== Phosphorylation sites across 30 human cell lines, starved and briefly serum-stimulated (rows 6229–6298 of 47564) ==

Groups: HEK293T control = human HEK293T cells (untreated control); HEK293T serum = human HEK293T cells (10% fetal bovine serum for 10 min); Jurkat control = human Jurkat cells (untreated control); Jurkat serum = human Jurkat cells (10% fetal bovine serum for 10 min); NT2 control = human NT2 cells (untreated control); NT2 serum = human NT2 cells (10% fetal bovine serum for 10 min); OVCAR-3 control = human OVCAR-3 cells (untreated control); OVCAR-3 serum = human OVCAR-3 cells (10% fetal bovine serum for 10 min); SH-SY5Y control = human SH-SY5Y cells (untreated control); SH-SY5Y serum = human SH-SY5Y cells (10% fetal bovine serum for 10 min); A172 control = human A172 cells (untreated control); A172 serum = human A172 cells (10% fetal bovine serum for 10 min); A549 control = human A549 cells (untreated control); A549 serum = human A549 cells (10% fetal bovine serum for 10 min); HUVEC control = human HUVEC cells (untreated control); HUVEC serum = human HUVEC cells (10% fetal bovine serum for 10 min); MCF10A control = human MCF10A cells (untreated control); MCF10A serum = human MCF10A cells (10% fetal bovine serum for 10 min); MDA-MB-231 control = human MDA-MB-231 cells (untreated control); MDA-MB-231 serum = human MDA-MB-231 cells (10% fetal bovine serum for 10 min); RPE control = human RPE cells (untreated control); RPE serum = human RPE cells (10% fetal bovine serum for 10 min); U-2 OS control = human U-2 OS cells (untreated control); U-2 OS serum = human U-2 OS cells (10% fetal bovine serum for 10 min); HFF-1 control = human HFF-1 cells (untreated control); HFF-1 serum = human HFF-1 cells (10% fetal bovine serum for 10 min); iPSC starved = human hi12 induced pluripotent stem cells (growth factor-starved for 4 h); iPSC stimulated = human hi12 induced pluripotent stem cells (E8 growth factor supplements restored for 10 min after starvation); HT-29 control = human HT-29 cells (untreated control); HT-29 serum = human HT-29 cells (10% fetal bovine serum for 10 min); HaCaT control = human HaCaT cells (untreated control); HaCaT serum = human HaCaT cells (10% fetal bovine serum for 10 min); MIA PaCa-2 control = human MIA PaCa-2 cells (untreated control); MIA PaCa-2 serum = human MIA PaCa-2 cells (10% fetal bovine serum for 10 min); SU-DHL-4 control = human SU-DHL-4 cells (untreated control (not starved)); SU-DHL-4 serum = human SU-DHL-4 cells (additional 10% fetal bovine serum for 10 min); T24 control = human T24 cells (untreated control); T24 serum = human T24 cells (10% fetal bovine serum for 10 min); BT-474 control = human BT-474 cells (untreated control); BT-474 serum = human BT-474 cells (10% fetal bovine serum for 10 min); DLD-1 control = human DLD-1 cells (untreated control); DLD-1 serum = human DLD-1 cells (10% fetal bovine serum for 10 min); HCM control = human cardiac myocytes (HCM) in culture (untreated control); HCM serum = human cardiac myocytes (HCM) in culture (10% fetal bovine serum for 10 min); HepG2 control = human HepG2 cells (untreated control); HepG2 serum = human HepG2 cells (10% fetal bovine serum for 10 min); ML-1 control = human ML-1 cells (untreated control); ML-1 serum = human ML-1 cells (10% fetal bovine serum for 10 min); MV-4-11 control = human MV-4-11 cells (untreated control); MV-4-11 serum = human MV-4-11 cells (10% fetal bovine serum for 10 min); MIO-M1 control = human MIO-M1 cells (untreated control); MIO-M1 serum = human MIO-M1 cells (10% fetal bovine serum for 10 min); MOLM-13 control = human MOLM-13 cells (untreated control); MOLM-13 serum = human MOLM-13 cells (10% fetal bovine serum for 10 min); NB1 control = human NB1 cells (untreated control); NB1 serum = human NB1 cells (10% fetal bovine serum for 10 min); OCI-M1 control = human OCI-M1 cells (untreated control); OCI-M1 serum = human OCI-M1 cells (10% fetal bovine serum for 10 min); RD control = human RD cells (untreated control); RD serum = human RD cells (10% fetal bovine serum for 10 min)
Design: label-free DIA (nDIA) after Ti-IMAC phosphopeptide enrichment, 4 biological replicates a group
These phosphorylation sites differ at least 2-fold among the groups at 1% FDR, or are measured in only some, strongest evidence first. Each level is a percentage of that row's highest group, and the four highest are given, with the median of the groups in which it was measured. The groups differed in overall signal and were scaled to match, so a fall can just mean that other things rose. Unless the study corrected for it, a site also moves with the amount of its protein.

{"Symbol": "IRS2", "Residue": "T350", "Accession": "Q9Y4H2", "Description": "Insulin receptor substrate 2", "Levels": "HFF-1 control (100), HT-29 serum (96), RPE control (77), MOLM-13 control (73), median of 38 (16)"}
{"Symbol": "JMJD1C", "Residue": "S639", "Accession": "Q15652", "Description": "Probable JmjC domain-containing histone demethylation protein 2C", "Levels": "iPSC starved (100), MOLM-13 control (100), MOLM-13 serum (88), iPSC stimulated (74), median of 52 (22)"}
{"Symbol": "FOSL1", "Residue": "S74", "Accession": "P15407", "Description": "Fos-related antigen 1", "Levels": "MDA-MB-231 control (100), MDA-MB-231 serum (83), HUVEC control (42), T24 control (40), median of 44 (8)"}
{"Symbol": "SRRM1", "Residue": "S431", "Accession": "Q8IYB3", "Description": "Serine/arginine repetitive matrix protein 1", "Levels": "HEK293T control (100), HaCaT control (75), HaCaT serum (57), HT-29 serum (32), median of 60 (6)"}
{"Symbol": "SRRM1", "Residue": "S429", "Accession": "Q8IYB3", "Description": "Serine/arginine repetitive matrix protein 1", "Levels": "HEK293T control (100), HaCaT control (75), HaCaT serum (57), HT-29 serum (32), median of 60 (6)"}
{"Symbol": "MRTFB", "Residue": "S921", "Accession": "Q9ULH7", "Description": "Myocardin-related transcription factor B", "Levels": "U-2 OS serum (100), T24 serum (90), BT-474 serum (68), U-2 OS control (66), median of 58 (24)"}
{"Symbol": "CIZ1", "Residue": "S838", "Accession": "Q9ULV3", "Description": "Cip1-interacting zinc finger protein", "Levels": "SH-SY5Y serum (100), HEK293T control (98), SH-SY5Y control (90), T24 control (76), median of 56 (21)"}
{"Symbol": "AHNAK", "Residue": "T3366", "Accession": "Q09666", "Description": "Neuroblast differentiation-associated protein AHNAK", "Levels": "HaCaT serum (100), HaCaT control (95), T24 control (90), T24 serum (70), median of 54 (14)"}
{"Symbol": "EIF4E", "Residue": "S24", "Accession": "P06730", "Description": "Eukaryotic translation initiation factor 4E", "Levels": "SH-SY5Y serum (100), SH-SY5Y control (47), HEK293T serum (25), HepG2 serum (20), median of 42 (7)"}
{"Symbol": "ATAD2B", "Residue": "S16", "Accession": "Q9ULI0", "Description": "ATPase family AAA domain-containing protein 2B", "Levels": "BT-474 serum (100), BT-474 control (99), MV-4-11 serum (98), MV-4-11 control (94), median of 60 (24)"}
{"Symbol": "TMEM134", "Residue": "S93", "Accession": "Q9H6X4", "Description": "Transmembrane protein 134", "Levels": "MCF10A control (100), SU-DHL-4 control (94), SU-DHL-4 serum (81), MCF10A serum (55), median of 50 (15)"}
{"Symbol": "HIVEP1", "Residue": "S141", "Accession": "P15822", "Description": "Zinc finger protein 40", "Levels": "OVCAR-3 control (100), OVCAR-3 serum (94), HUVEC control (7), HT-29 control (7), median of 30 (<1)"}
{"Symbol": "ASH1L", "Residue": "S884", "Accession": "Q9NR48", "Description": "Histone-lysine N-methyltransferase ASH1L", "Levels": "NB1 control (100), NB1 serum (72), HEK293T control (37), SH-SY5Y control (35), median of 38 (9)"}
{"Symbol": "MVP", "Residue": "S873", "Accession": "Q14764", "Description": "Major vault protein", "Levels": "HFF-1 control (100), HUVEC control (89), HUVEC serum (89), HFF-1 serum (87), median of 48 (8)"}
{"Symbol": "PIP4P2", "Residue": "S18", "Accession": "Q8N4L2", "Description": "Type 2 phosphatidylinositol 4,5-bisphosphate 4-phosphatase", "Levels": "NB1 serum (100), NB1 control (86), HCM control (85), HCM serum (81), median of 26 (38)"}
{"Symbol": "PGK1", "Residue": "S415", "Accession": "P00558", "Description": "Phosphoglycerate kinase 1", "Levels": "MV-4-11 serum (100), MV-4-11 control (74), MOLM-13 serum (57), MOLM-13 control (52), median of 34 (15)"}
{"Symbol": "ERCC6L", "Residue": "S755", "Accession": "Q2NKX8", "Description": "DNA excision repair protein ERCC-6-like", "Levels": "A549 serum (100), HEK293T serum (66), HEK293T control (63), iPSC starved (62), median of 50 (38)"}
{"Symbol": "ZEB2", "Residue": "S731", "Accession": "O60315", "Description": "Zinc finger E-box-binding homeobox 2", "Levels": "MV-4-11 serum (100), MV-4-11 control (89), MOLM-13 control (61), MOLM-13 serum (50), median of 38 (6)"}
{"Symbol": "KIAA0930", "Residue": "S267", "Accession": "Q6ICG6", "Description": "Uncharacterized protein KIAA0930", "Levels": "MV-4-11 serum (100), MV-4-11 control (98), MOLM-13 control (87), MOLM-13 serum (76), median of 58 (14)"}
{"Symbol": "CLSPN", "Residue": "S723", "Accession": "Q9HAW4", "Description": "Claspin", "Levels": "SH-SY5Y serum (100), HEK293T serum (99), NT2 serum (71), iPSC stimulated (55), median of 36 (11)"}
{"Symbol": "PRR36", "Residue": "S116", "Accession": "Q9H6K5", "Description": "Proline-rich protein 36", "Levels": "iPSC starved (100), SH-SY5Y serum (96), A172 control (96), SH-SY5Y control (94), median of 24 (32)"}
{"Symbol": "MACF1", "Residue": "S5808", "Accession": "Q9UPN3", "Description": "Microtubule-actin cross-linking factor 1, isoforms 1/2/3/4/5", "Levels": "HFF-1 control (100), HFF-1 serum (89), HCM serum (68), HCM control (64), median of 60 (9)"}
{"Symbol": "ACTL6A", "Residue": "S86", "Accession": "O96019", "Description": "Actin-like protein 6A", "Levels": "DLD-1 control (100), Jurkat control (83), MOLM-13 serum (82), A172 control (80), median of 60 (31)"}
{"Symbol": "HYCC1", "Residue": "S453", "Accession": "Q9BYI3", "Description": "Hyccin", "Levels": "HEK293T control (100), MOLM-13 serum (99), HepG2 control (88), MOLM-13 control (88), median of 56 (18)"}
{"Symbol": "MEX3A", "Residue": "S338", "Accession": "A1L020", "Description": "RNA-binding protein MEX3A", "Levels": "NB1 serum (100), NT2 serum (78), SH-SY5Y serum (72), ML-1 serum (65), median of 48 (18)"}
{"Symbol": "GLI3", "Residue": "S295", "Accession": "P10071", "Description": "Transcriptional activator GLI3", "Levels": "MCF10A serum (100), MIO-M1 serum (93), RD serum (39), ML-1 serum (38), median of 36 (8)"}
{"Symbol": "SUGT1", "Residue": "S321", "Accession": "Q9Y2Z0", "Description": "Protein SGT1 homolog", "Levels": "SU-DHL-4 serum (100), SU-DHL-4 control (68), Jurkat control (44), A549 serum (38), median of 44 (4)"}
{"Symbol": "TOP2B", "Residue": "S1581", "Accession": "Q02880", "Description": "DNA topoisomerase 2-beta", "Levels": "MOLM-13 control (100), MOLM-13 serum (95), OCI-M1 serum (84), OCI-M1 control (84), median of 60 (28)"}
{"Symbol": "AKAP11", "Residue": "S1580", "Accession": "Q9UKA4", "Description": "A-kinase anchor protein 11", "Levels": "MIO-M1 control (100), HCM control (98), SU-DHL-4 control (82), MV-4-11 serum (81), median of 52 (16)"}
{"Symbol": "PNN", "Residue": "S450", "Accession": "Q9H307", "Description": "Pinin", "Levels": "NT2 control (100), Jurkat control (99), HEK293T control (88), SH-SY5Y control (75), median of 58 (27)"}
{"Symbol": "NFIB", "Residue": "S264", "Accession": "O00712", "Description": "Nuclear factor 1 B-type", "Levels": "HCM serum (100), T24 serum (77), HCM control (72), T24 control (56), median of 34 (10)"}
{"Symbol": "POLA1", "Residue": "S186", "Accession": "P09884", "Description": "DNA polymerase alpha catalytic subunit", "Levels": "U-2 OS serum (100), MIO-M1 serum (91), HEK293T serum (77), T24 serum (76), median of 60 (25)"}
{"Symbol": "KIF5A", "Residue": "S931", "Accession": "Q12840", "Description": "Kinesin heavy chain isoform 5A", "Levels": "NT2 control (100), NT2 serum (93), NB1 serum (93), NB1 control (91), median of 30 (29)"}
{"Symbol": "PSRC1", "Residue": "S122", "Accession": "Q6PGN9", "Description": "Proline/serine-rich coiled-coil protein 1", "Levels": "iPSC starved (100), iPSC stimulated (92), HEK293T control (59), HEK293T serum (53), median of 58 (12)"}
{"Symbol": "ARHGEF17", "Residue": "S1002", "Accession": "Q96PE2", "Description": "Rho guanine nucleotide exchange factor 17", "Levels": "BT-474 control (100), BT-474 serum (91), HFF-1 control (65), HCM control (52), median of 52 (7)"}
{"Symbol": "PHC3", "Residue": "T609", "Accession": "Q8NDX5", "Description": "Polyhomeotic-like protein 3", "Levels": "A172 control (100), A172 serum (77), HFF-1 control (74), HFF-1 serum (55), median of 58 (32)"}
{"Symbol": "HUWE1", "Residue": "S3752", "Accession": "Q7Z6Z7", "Description": "E3 ubiquitin-protein ligase HUWE1", "Levels": "MDA-MB-231 serum (100), HCM serum (81), OCI-M1 control (79), MIO-M1 serum (78), median of 58 (37)"}
{"Symbol": "LPP", "Residue": "T333", "Accession": "Q93052", "Description": "Lipoma-preferred partner", "Levels": "HCM serum (100), T24 control (97), MIO-M1 serum (84), MIO-M1 control (68), median of 40 (30)"}
{"Symbol": "ALS2", "Residue": "S466", "Accession": "Q96Q42", "Description": "Alsin", "Levels": "HFF-1 control (100), RPE control (82), RPE serum (80), MCF10A control (72), median of 60 (27)"}
{"Symbol": "DOP1B", "Residue": "S597", "Accession": "Q9Y3R5", "Description": "Protein DOP1B", "Levels": "BT-474 serum (100), BT-474 control (98), A172 serum (78), A172 control (75), median of 58 (12)"}
{"Symbol": "ARHGAP32", "Residue": "S904", "Accession": "A7KAX9", "Description": "Rho GTPase-activating protein 32", "Levels": "DLD-1 control (100), BT-474 control (83), BT-474 serum (46), HT-29 serum (36), median of 40 (3)"}
{"Symbol": "TARDBP", "Residue": "S292", "Accession": "Q13148", "Description": "TAR DNA-binding protein 43", "Levels": "MV-4-11 control (100), MV-4-11 serum (92), HaCaT serum (30), Jurkat serum (27), median of 52 (2)"}
{"Symbol": "USP32", "Residue": "S1416", "Accession": "Q8NFA0", "Description": "Ubiquitin carboxyl-terminal hydrolase 32", "Levels": "NB1 control (100), Jurkat control (86), NT2 control (43), Jurkat serum (40), median of 40 (6)"}
{"Symbol": "PARD6G", "Residue": "S110", "Accession": "Q9BYG4", "Description": "Partitioning defective 6 homolog gamma", "Levels": "MCF10A serum (100), U-2 OS serum (98), U-2 OS control (89), MCF10A control (77), median of 40 (21)"}
{"Symbol": "DENND4A", "Residue": "S728", "Accession": "Q7Z401", "Description": "C-myc promoter-binding protein", "Levels": "MOLM-13 serum (100), MOLM-13 control (100), HepG2 serum (85), HepG2 control (81), median of 38 (35)"}
{"Symbol": "EPS15", "Residue": "S790", "Accession": "P42566", "Description": "Epidermal growth factor receptor substrate 15", "Levels": "OVCAR-3 control (100), MV-4-11 control (87), OCI-M1 control (86), MV-4-11 serum (84), median of 50 (15)"}
{"Symbol": "NIFK", "Residue": "T238", "Accession": "Q9BYG3", "Description": "MKI67 FHA domain-interacting nucleolar phosphoprotein", "Levels": "MOLM-13 control (100), MOLM-13 serum (79), MV-4-11 serum (76), Jurkat control (73), median of 60 (14)"}
{"Symbol": "RBSN", "Residue": "S219", "Accession": "Q9H1K0", "Description": "Rabenosyn-5", "Levels": "NB1 control (100), NB1 serum (88), SH-SY5Y serum (71), SH-SY5Y control (67), median of 52 (24)"}
{"Symbol": "LPIN1", "Residue": "S162", "Accession": "Q14693", "Description": "Phosphatidate phosphatase LPIN1", "Levels": "HCM serum (100), MCF10A serum (81), MCF10A control (71), HCM control (59), median of 56 (12)"}
{"Symbol": "PSD3", "Residue": "T1023", "Accession": "Q9NYI0", "Description": "PH and SEC7 domain-containing protein 3", "Levels": "HFF-1 control (100), MCF10A control (80), A549 control (57), A549 serum (50), median of 34 (4)"}
{"Symbol": "NDC80", "Residue": "S77", "Accession": "O14777", "Description": "Kinetochore protein NDC80 homolog", "Levels": "MIO-M1 serum (100), HCM control (79), HCM serum (57), MDA-MB-231 control (38), median of 42 (11)"}
{"Symbol": "NDRG2", "Residue": "T330", "Accession": "Q9UN36", "Description": "Protein NDRG2", "Levels": "HepG2 serum (100), HEK293T control (87), HepG2 control (87), HEK293T serum (61), median of 48 (6)"}
{"Symbol": "MKI67", "Residue": "T1261", "Accession": "P46013", "Description": "Proliferation marker protein Ki-67", "Levels": "DLD-1 control (100), HaCaT control (79), OCI-M1 control (61), NB1 control (56), median of 50 (6)"}
{"Symbol": "KIF13B", "Residue": "S1497", "Accession": "Q9NQT8", "Description": "Kinesin-like protein KIF13B", "Levels": "HUVEC control (100), HCM control (65), BT-474 serum (64), BT-474 control (63), median of 52 (7)"}
{"Symbol": "PKP4", "Residue": "S406", "Accession": "Q99569", "Description": "Plakophilin-4", "Levels": "HepG2 serum (100), HepG2 control (84), MCF10A serum (80), BT-474 serum (64), median of 58 (11)"}
{"Symbol": "NDC1", "Residue": "S500", "Accession": "Q9BTX1", "Description": "Nucleoporin NDC1", "Levels": "A549 control (100), iPSC stimulated (85), iPSC starved (84), A549 serum (80), median of 58 (38)"}
{"Symbol": "MAP2K4", "Residue": "S90", "Accession": "P45985", "Description": "Dual specificity mitogen-activated protein kinase kinase 4", "Levels": "MDA-MB-231 serum (100), MDA-MB-231 control (80), HUVEC serum (58), A172 serum (53), median of 56 (7)"}
{"Symbol": "ZNF768", "Residue": "S160", "Accession": "Q9H5H4", "Description": "Zinc finger protein 768", "Levels": "HEK293T control (100), MIA PaCa-2 serum (71), MIA PaCa-2 control (68), SH-SY5Y control (58), median of 60 (9)"}
{"Symbol": "CHD7", "Residue": "S2395", "Accession": "Q9P2D1", "Description": "Chromodomain-helicase-DNA-binding protein 7", "Levels": "RD serum (100), OCI-M1 control (94), iPSC stimulated (88), RD control (85), median of 38 (13)"}
{"Symbol": "MBD6", "Residue": "T977", "Accession": "Q96DN6", "Description": "Methyl-CpG-binding domain protein 6", "Levels": "HT-29 control (100), OVCAR-3 control (53), BT-474 control (50), OVCAR-3 serum (41), median of 46 (17)"}
{"Symbol": "INPP5E", "Residue": "S38", "Accession": "Q9NRR6", "Description": "Phosphatidylinositol polyphosphate 5-phosphatase type IV", "Levels": "A172 control (100), NB1 serum (91), NB1 control (87), A172 serum (78), median of 50 (26)"}
{"Symbol": "N4BP3", "Residue": "S176", "Accession": "O15049", "Description": "NEDD4-binding protein 3", "Levels": "NT2 serum (100), iPSC stimulated (63), iPSC starved (58), MCF10A serum (48), median of 28 (10)"}
{"Symbol": "TRPS1", "Residue": "S127", "Accession": "Q9UHF7", "Description": "Zinc finger transcription factor Trps1", "Levels": "BT-474 control (100), BT-474 serum (80), OVCAR-3 control (73), ML-1 control (69), median of 36 (15)"}
{"Symbol": "HMGB1", "Residue": "S100", "Accession": "P09429", "Description": "High mobility group protein B1", "Levels": "HT-29 control (100), HT-29 serum (96), SU-DHL-4 control (82), SU-DHL-4 serum (55), median of 50 (5)"}
{"Symbol": "MGA", "Residue": "S1422", "Accession": "Q8IWI9", "Description": "MAX gene-associated protein", "Levels": "iPSC starved (100), iPSC stimulated (95), Jurkat serum (74), Jurkat control (70), median of 58 (18)"}
{"Symbol": "GOLGA4", "Residue": "S41", "Accession": "Q13439", "Description": "Golgin subfamily A member 4", "Levels": "HFF-1 serum (100), RPE serum (85), HFF-1 control (84), MCF10A serum (72), median of 60 (30)"}
{"Symbol": "KLF13", "Residue": "S268", "Accession": "Q9Y2Y9", "Description": "Krueppel-like factor 13", "Levels": "MV-4-11 serum (100), MV-4-11 control (95), MIO-M1 serum (53), HCM serum (41), median of 40 (8)"}
{"Symbol": "ARHGEF18", "Residue": "S921", "Accession": "Q6ZSZ5", "Description": "Rho guanine nucleotide exchange factor 18", "Levels": "MV-4-11 serum (100), MOLM-13 serum (96), MV-4-11 control (93), SU-DHL-4 control (81), median of 60 (21)"}
{"Symbol": "ATXN7L2", "Residue": "S213", "Accession": "Q5T6C5", "Description": "Ataxin-7-like protein 2", "Levels": "Jurkat serum (100), Jurkat control (73), OCI-M1 serum (56), HEK293T serum (56), median of 36 (21)"}
{"Symbol": "KPNA2", "Residue": "S55", "Accession": "P52292", "Description": "Importin subunit alpha-1", "Levels": "iPSC starved (100), iPSC stimulated (45), OVCAR-3 serum (44), A172 control (15), median of 40 (3)"}